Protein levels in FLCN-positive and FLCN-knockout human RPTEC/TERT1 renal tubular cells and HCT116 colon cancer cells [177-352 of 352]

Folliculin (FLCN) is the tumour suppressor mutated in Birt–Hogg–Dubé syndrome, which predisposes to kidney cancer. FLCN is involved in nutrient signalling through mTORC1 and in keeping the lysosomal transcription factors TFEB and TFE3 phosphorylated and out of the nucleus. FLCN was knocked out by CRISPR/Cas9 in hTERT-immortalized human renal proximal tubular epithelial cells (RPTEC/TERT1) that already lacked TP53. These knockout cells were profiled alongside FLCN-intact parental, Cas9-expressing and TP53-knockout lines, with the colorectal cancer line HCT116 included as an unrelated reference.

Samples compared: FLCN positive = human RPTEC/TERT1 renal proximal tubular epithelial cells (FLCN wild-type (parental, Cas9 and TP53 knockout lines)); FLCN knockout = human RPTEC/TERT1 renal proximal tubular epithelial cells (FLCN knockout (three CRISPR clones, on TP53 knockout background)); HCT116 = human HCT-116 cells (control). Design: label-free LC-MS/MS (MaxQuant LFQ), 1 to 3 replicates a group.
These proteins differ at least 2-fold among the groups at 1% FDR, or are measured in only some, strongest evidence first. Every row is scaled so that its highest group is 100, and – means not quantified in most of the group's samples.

CTSA [P10619]: FLCN positive = 53, FLCN knockout = 100, HCT116 = 28; CPD [O75976]: FLCN positive = 32, FLCN knockout = 100, HCT116 = 27; GALE [Q14376]: FLCN positive = 55, FLCN knockout = 100, HCT116 = 26; GFM1 [Q96RP9]: FLCN positive = 28, FLCN knockout = 42, HCT116 = 100; GEMIN4 [P57678]: FLCN positive = 26, FLCN knockout = –, HCT116 = 100; FTSJ3 [Q8IY81]: FLCN positive = 36, FLCN knockout = 31, HCT116 = 100; PGAM5 [Q96HS1]: FLCN positive = 29, FLCN knockout = 25, HCT116 = 100; ANXA5 [P08758]: FLCN positive = 100, FLCN knockout = 88, HCT116 = 30; VPS35 [Q96QK1]: FLCN positive = 85, FLCN knockout = 100, HCT116 = 33; TRIP6 [Q15654]: FLCN positive = 63, FLCN knockout = 100, HCT116 = 29; ACTR3/ACTR3B/ACTR3C [P61158]: FLCN positive = 100, FLCN knockout = 87, HCT116 = 30; SPAG9/MAPK8IP3 [O60271]: FLCN positive = 46, FLCN knockout = 100, HCT116 = 32; BLVRA [P53004]: FLCN positive = 67, FLCN knockout = 100, HCT116 = 30; DNAJB1 [P25685]: FLCN positive = 27, FLCN knockout = 43, HCT116 = 100; RRAS [P10301]: FLCN positive = 100, FLCN knockout = 96, HCT116 = 30; STAT3 [P40763]: FLCN positive = 93, FLCN knockout = 100, HCT116 = 31; NAPG [Q99747]: FLCN positive = 53, FLCN knockout = 100, HCT116 = 29; CSTB [P04080]: FLCN positive = 37, FLCN knockout = 100, HCT116 = 31; DBNL [Q9UJU6]: FLCN positive = 92, FLCN knockout = 100, HCT116 = 32; TRAP1 [Q12931]: FLCN positive = 36, FLCN knockout = 34, HCT116 = 100; AHSA1 [O95433]: FLCN positive = 29, FLCN knockout = 27, HCT116 = 100; PARP4 [Q9UKK3]: FLCN positive = 74, FLCN knockout = 100, HCT116 = 29; USP9X [Q93008]: FLCN positive = 97, FLCN knockout = 100, HCT116 = 29; GIPC1/GIPC3 [O14908]: FLCN positive = 53, FLCN knockout = 100, HCT116 = 27; FERMT2 [Q96AC1]: FLCN positive = 100, FLCN knockout = 45, HCT116 = 33.
KRR1 [Q13601]: FLCN positive = 33, FLCN knockout = 30, HCT116 = 100; SQSTM1 [Q13501]: FLCN positive = 31, FLCN knockout = 100, HCT116 = 39; TFRC [P02786]: FLCN positive = 28, FLCN knockout = 65, HCT116 = 100; ACTN4 [O43707]: FLCN positive = 100, FLCN knockout = 79, HCT116 = 34; SELENOF [O60613]: FLCN positive = 100, FLCN knockout = 96, HCT116 = 28; SCRN1 [Q12765]: FLCN positive = 56, FLCN knockout = 100, HCT116 = 34; RHEB [Q15382]: FLCN positive = 59, FLCN knockout = 100, HCT116 = 30; AP2A2 [O94973]: FLCN positive = 100, FLCN knockout = 84, HCT116 = 29; WDR1 [O75083]: FLCN positive = 100, FLCN knockout = 66, HCT116 = 34; H2AZ2/H2AZ1 [Q71UI9]: FLCN positive = 60, FLCN knockout = 34, HCT116 = 100; NAMPT [P43490]: FLCN positive = 51, FLCN knockout = 100, HCT116 = 34; CAP1 [Q01518]: FLCN positive = 96, FLCN knockout = 100, HCT116 = 34; GNPDA1 [P46926]: FLCN positive = 32, FLCN knockout = 100, HCT116 = 38; PES1 [O00541]: FLCN positive = 33, FLCN knockout = 31, HCT116 = 100; H3C1/H3C15/H3-4/… [P68431]: FLCN positive = 38, FLCN knockout = 30, HCT116 = 100; LASP1 [Q14847]: FLCN positive = 85, FLCN knockout = 100, HCT116 = 35; ATP6V0D1 [P61421]: FLCN positive = 61, FLCN knockout = 100, HCT116 = 35; HEXIM1 [O94992]: FLCN positive = 49, FLCN knockout = 31, HCT116 = 100; AP3B1/AP3B2 [O00203]: FLCN positive = 99, FLCN knockout = 100, HCT116 = 31; HARS2 [P49590]: FLCN positive = 33, FLCN knockout = –, HCT116 = 100; PSAP [P07602]: FLCN positive = 100, FLCN knockout = 99, HCT116 = 34; SBDS [Q9Y3A5]: FLCN positive = 59, FLCN knockout = 100, HCT116 = 34; SEPTIN2 [Q15019]: FLCN positive = 100, FLCN knockout = 90, HCT116 = 39; YAP1 [P46937]: FLCN positive = 99, FLCN knockout = 100, HCT116 = 37; JPT2 [Q9H910]: FLCN positive = 100, FLCN knockout = 77, HCT116 = 36.
NOLC1 [Q14978]: FLCN positive = 36, FLCN knockout = 39, HCT116 = 100; EIF4A3 [P38919]: FLCN positive = 41, FLCN knockout = 37, HCT116 = 100; SDCBP [O00560]: FLCN positive = 83, FLCN knockout = 100, HCT116 = 33; CARHSP1 [Q9Y2V2]: FLCN positive = 78, FLCN knockout = 100, HCT116 = 33; OAT [P04181]: FLCN positive = 35, FLCN knockout = 91, HCT116 = 100; SFXN1 [Q9H9B4]: FLCN positive = 42, FLCN knockout = 35, HCT116 = 100; PYCR1 [P32322]: FLCN positive = 35, FLCN knockout = 41, HCT116 = 100; RRP1 [P56182]: FLCN positive = 32, FLCN knockout = 48, HCT116 = 100; ARPC3 [O15145]: FLCN positive = 100, FLCN knockout = 90, HCT116 = 35; STX7 [O15400]: FLCN positive = 65, FLCN knockout = 100, HCT116 = 34; POR [P16435]: FLCN positive = 31, FLCN knockout = 100, HCT116 = 58; TRMT1 [Q9NXH9]: FLCN positive = 32, FLCN knockout = 45, HCT116 = 100; PHB1 [P35232]: FLCN positive = 44, FLCN knockout = 35, HCT116 = 100; BMS1 [Q14692]: FLCN positive = 42, FLCN knockout = 33, HCT116 = 100; ATP5MG [O75964]: FLCN positive = 60, FLCN knockout = 37, HCT116 = 100; GNG12 [Q9UBI6]: FLCN positive = 78, FLCN knockout = 100, HCT116 = 36; EHD1 [Q9H4M9]: FLCN positive = 100, FLCN knockout = 92, HCT116 = 37; WDR12 [Q9GZL7]: FLCN positive = 36, FLCN knockout = 34, HCT116 = 100; HSP90AA1/HSP90AA2P/HSP90AA5P/… [P07900]: FLCN positive = 55, FLCN knockout = 38, HCT116 = 100; ATOX1 [O00244]: FLCN positive = 100, FLCN knockout = 70, HCT116 = 34; TOP1 [P11387]: FLCN positive = 39, FLCN knockout = 38, HCT116 = 100; NUP133 [Q8WUM0]: FLCN positive = 36, FLCN knockout = 41, HCT116 = 100; CUTA [O60888]: FLCN positive = 59, FLCN knockout = 100, HCT116 = 33; RSL1D1 [O76021]: FLCN positive = 49, FLCN knockout = 37, HCT116 = 100; PFKP [Q01813]: FLCN positive = 100, FLCN knockout = 96, HCT116 = 37.
FASN [P49327]: FLCN positive = 49, FLCN knockout = 36, HCT116 = 100; GNB1/GNB3 [P62873]: FLCN positive = 97, FLCN knockout = 100, HCT116 = 37; MTAP [Q13126]: FLCN positive = 38, FLCN knockout = 52, HCT116 = 100; DYNC1I2 [Q13409]: FLCN positive = 100, FLCN knockout = 93, HCT116 = 40; DPYSL3/DPYS [Q14195]: FLCN positive = 100, FLCN knockout = 34, HCT116 = –; CLIP1 [P30622]: FLCN positive = 95, FLCN knockout = 100, HCT116 = 35; PYGL [P06737]: FLCN positive = 33, FLCN knockout = 38, HCT116 = 100; ACTR2 [P61160]: FLCN positive = 100, FLCN knockout = 92, HCT116 = 38; INF2 [Q27J81]: FLCN positive = 100, FLCN knockout = 92, HCT116 = 37; ATP5PB [P24539]: FLCN positive = 59, FLCN knockout = 38, HCT116 = 100; RRP12 [Q5JTH9]: FLCN positive = 39, FLCN knockout = 34, HCT116 = 100; ATP6V1E1/ATP6V1E2 [P36543]: FLCN positive = 66, FLCN knockout = 100, HCT116 = 36; CAPNS1/CAPNS2 [P04632]: FLCN positive = 96, FLCN knockout = 100, HCT116 = 41; VPS26C [O14972]: FLCN positive = 100, FLCN knockout = 100, HCT116 = 37; MCM7 [P33993]: FLCN positive = 50, FLCN knockout = 37, HCT116 = 100; NOC2L [Q9Y3T9]: FLCN positive = 36, FLCN knockout = 42, HCT116 = 100; BZW1 [Q7L1Q6]: FLCN positive = 100, FLCN knockout = 63, HCT116 = 36; SMS [P52788]: FLCN positive = 87, FLCN knockout = 100, HCT116 = 37; FKBP4 [Q02790]: FLCN positive = 44, FLCN knockout = 41, HCT116 = 100; YY1/YY2 [P25490]: FLCN positive = 78, FLCN knockout = 37, HCT116 = 100; GDI2 [P50395]: FLCN positive = 85, FLCN knockout = 100, HCT116 = 42; CCDC47 [Q96A33]: FLCN positive = 37, FLCN knockout = 37, HCT116 = 100; SHMT1 [P34896]: FLCN positive = 39, FLCN knockout = 100, HCT116 = 39; SOAT1 [P35610]: FLCN positive = 44, FLCN knockout = 100, HCT116 = –; RNPEP [Q9H4A4]: FLCN positive = 90, FLCN knockout = 100, HCT116 = 39.
SH3BGRL [O75368]: FLCN positive = 100, FLCN knockout = 79, HCT116 = 37; PPAT [Q06203]: FLCN positive = 37, FLCN knockout = –, HCT116 = 100; EPS15L1 [Q9UBC2]: FLCN positive = 42, FLCN knockout = 100, HCT116 = 40; NANS [Q9NR45]: FLCN positive = 73, FLCN knockout = 100, HCT116 = 37; IPO9 [Q96P70]: FLCN positive = 100, FLCN knockout = 77, HCT116 = 40; DUT [P33316]: FLCN positive = 100, FLCN knockout = 44, HCT116 = 43; MCM3 [P25205]: FLCN positive = 57, FLCN knockout = 39, HCT116 = 100; ACSL4 [O60488]: FLCN positive = 74, FLCN knockout = 100, HCT116 = 37; CRTAP [O75718]: FLCN positive = 100, FLCN knockout = 98, HCT116 = 38; TMOD3/TMOD1 [Q9NYL9]: FLCN positive = 100, FLCN knockout = 73, HCT116 = 42; MRPL12 [P52815]: FLCN positive = 40, FLCN knockout = 43, HCT116 = 100; DYNLRB1/DYNLRB2 [Q9NP97]: FLCN positive = 86, FLCN knockout = 100, HCT116 = 42; PAICS [P22234]: FLCN positive = 69, FLCN knockout = 42, HCT116 = 100; GBE1 [Q04446]: FLCN positive = 100, FLCN knockout = 93, HCT116 = 39; DIS3 [Q9Y2L1]: FLCN positive = 45, FLCN knockout = 38, HCT116 = 100; LAMTOR3 [Q9UHA4]: FLCN positive = 100, FLCN knockout = 94, HCT116 = 38; PLAUR [Q03405]: FLCN positive = 37, FLCN knockout = 100, HCT116 = 39; RTN4 [Q9NQC3]: FLCN positive = 92, FLCN knockout = 100, HCT116 = 39; EMG1 [Q92979]: FLCN positive = 47, FLCN knockout = 39, HCT116 = 100; H4C1 [P62805]: FLCN positive = 63, FLCN knockout = 42, HCT116 = 100; CORO1B [Q9BR76]: FLCN positive = 58, FLCN knockout = 100, HCT116 = 42; AP1M1 [Q9BXS5]: FLCN positive = 93, FLCN knockout = 100, HCT116 = 41; POFUT1 [Q9H488]: FLCN positive = 88, FLCN knockout = 100, HCT116 = 41; AK4 [P27144]: FLCN positive = 76, FLCN knockout = 100, HCT116 = 39; ATP6V1B2/ATP6V1B1 [P21281]: FLCN positive = 70, FLCN knockout = 100, HCT116 = 42.
LRRC40 [Q9H9A6]: FLCN positive = 100, FLCN knockout = 86, HCT116 = 40; OXSR1 [O95747]: FLCN positive = 100, FLCN knockout = 89, HCT116 = 41; GET3 [O43681]: FLCN positive = 74, FLCN knockout = 100, HCT116 = 42; USP14 [P54578]: FLCN positive = 85, FLCN knockout = 100, HCT116 = 43; MCM4/MCM8 [P33991]: FLCN positive = 60, FLCN knockout = 40, HCT116 = 100; ERAP1 [Q9NZ08]: FLCN positive = 100, FLCN knockout = 39, HCT116 = –; IPO7 [O95373]: FLCN positive = 88, FLCN knockout = 100, HCT116 = 43; APEX1 [P27695]: FLCN positive = 66, FLCN knockout = 43, HCT116 = 100; TPM3 [P06753]: FLCN positive = 100, FLCN knockout = 100, HCT116 = 41; NCL [P19338]: FLCN positive = 50, FLCN knockout = 43, HCT116 = 100; RRP9 [O43818]: FLCN positive = 42, FLCN knockout = 61, HCT116 = 100; YBX3 [P16989]: FLCN positive = 66, FLCN knockout = 43, HCT116 = 100; VPS29 [Q9UBQ0]: FLCN positive = 98, FLCN knockout = 100, HCT116 = 42; RNH1 [P13489]: FLCN positive = 88, FLCN knockout = 100, HCT116 = 46; VAMP3/VAMP2 [Q15836]: FLCN positive = 62, FLCN knockout = 100, HCT116 = 43; IMPDH2 [P12268]: FLCN positive = 57, FLCN knockout = 45, HCT116 = 100; VCP [P55072]: FLCN positive = 73, FLCN knockout = 100, HCT116 = 43; RCC1 [P18754]: FLCN positive = 54, FLCN knockout = 43, HCT116 = 100; AGPS [O00116]: FLCN positive = 100, FLCN knockout = 76, HCT116 = 41; VPS4B [O75351]: FLCN positive = 76, FLCN knockout = 100, HCT116 = 44; ANXA7 [P20073]: FLCN positive = 86, FLCN knockout = 100, HCT116 = 45; CAPN1 [P07384]: FLCN positive = 70, FLCN knockout = 100, HCT116 = 45; ATP6V1A [P38606]: FLCN positive = 73, FLCN knockout = 100, HCT116 = 46; ACAT1 [P24752]: FLCN positive = 49, FLCN knockout = 100, HCT116 = 98; H1-2 [P16403]: FLCN positive = 70, FLCN knockout = 44, HCT116 = 100.
RPS6KA3/RPS6KA6 [P51812]: FLCN positive = 47, FLCN knockout = 100, HCT116 = –; IFI16/PYHIN1 [Q16666]: FLCN positive = 45, FLCN knockout = 100, HCT116 = –; APEH [P13798]: FLCN positive = 90, FLCN knockout = 100, HCT116 = 45; PA2G4 [Q9UQ80]: FLCN positive = 64, FLCN knockout = 45, HCT116 = 100; HMGA2 [P52926]: FLCN positive = 44, FLCN knockout = 100, HCT116 = 85; AP2A1 [O95782]: FLCN positive = 82, FLCN knockout = 100, HCT116 = 43; ACBD3 [Q9H3P7]: FLCN positive = 81, FLCN knockout = 100, HCT116 = 43; FLII [Q13045]: FLCN positive = 100, FLCN knockout = 93, HCT116 = 45; MYH10 [P35580]: FLCN positive = 99, FLCN knockout = 100, HCT116 = 47; HEXB [P07686]: FLCN positive = 57, FLCN knockout = 100, HCT116 = 44; SRRM2 [Q9UQ35]: FLCN positive = 54, FLCN knockout = 44, HCT116 = 100; RAB32/RAB38 [Q13637]: FLCN positive = 45, FLCN knockout = 100, HCT116 = –; ABCE1 [P61221]: FLCN positive = 74, FLCN knockout = 47, HCT116 = 100; CAPZB [P47756]: FLCN positive = 100, FLCN knockout = 96, HCT116 = 49; PPIF [P30405]: FLCN positive = 48, FLCN knockout = 100, HCT116 = 61; IGF2BP3/IGF2BP1 [O00425]: FLCN positive = 48, FLCN knockout = 83, HCT116 = 100; CALM3/CALM2/CALM1/… [P0DP25]: FLCN positive = 100, FLCN knockout = 83, HCT116 = 49; CFL1 [P23528]: FLCN positive = 99, FLCN knockout = 100, HCT116 = 48; DLST [P36957]: FLCN positive = 100, FLCN knockout = 65, HCT116 = 49; TBC1D2 [Q9BYX2]: FLCN positive = 50, FLCN knockout = 100, HCT116 = –; CLUH [O75153]: FLCN positive = 49, FLCN knockout = 47, HCT116 = 100; EIF4E [P06730]: FLCN positive = 93, FLCN knockout = 47, HCT116 = 100; MYO1C [O00159]: FLCN positive = 100, FLCN knockout = 91, HCT116 = 49; ACLY [P53396]: FLCN positive = 89, FLCN knockout = 100, HCT116 = 49; PRKCSH [P14314]: FLCN positive = 65, FLCN knockout = 100, HCT116 = 49.
SEPTIN7/SEPTIN14 [Q16181]: FLCN positive = 100, FLCN knockout = 98, HCT116 = 49.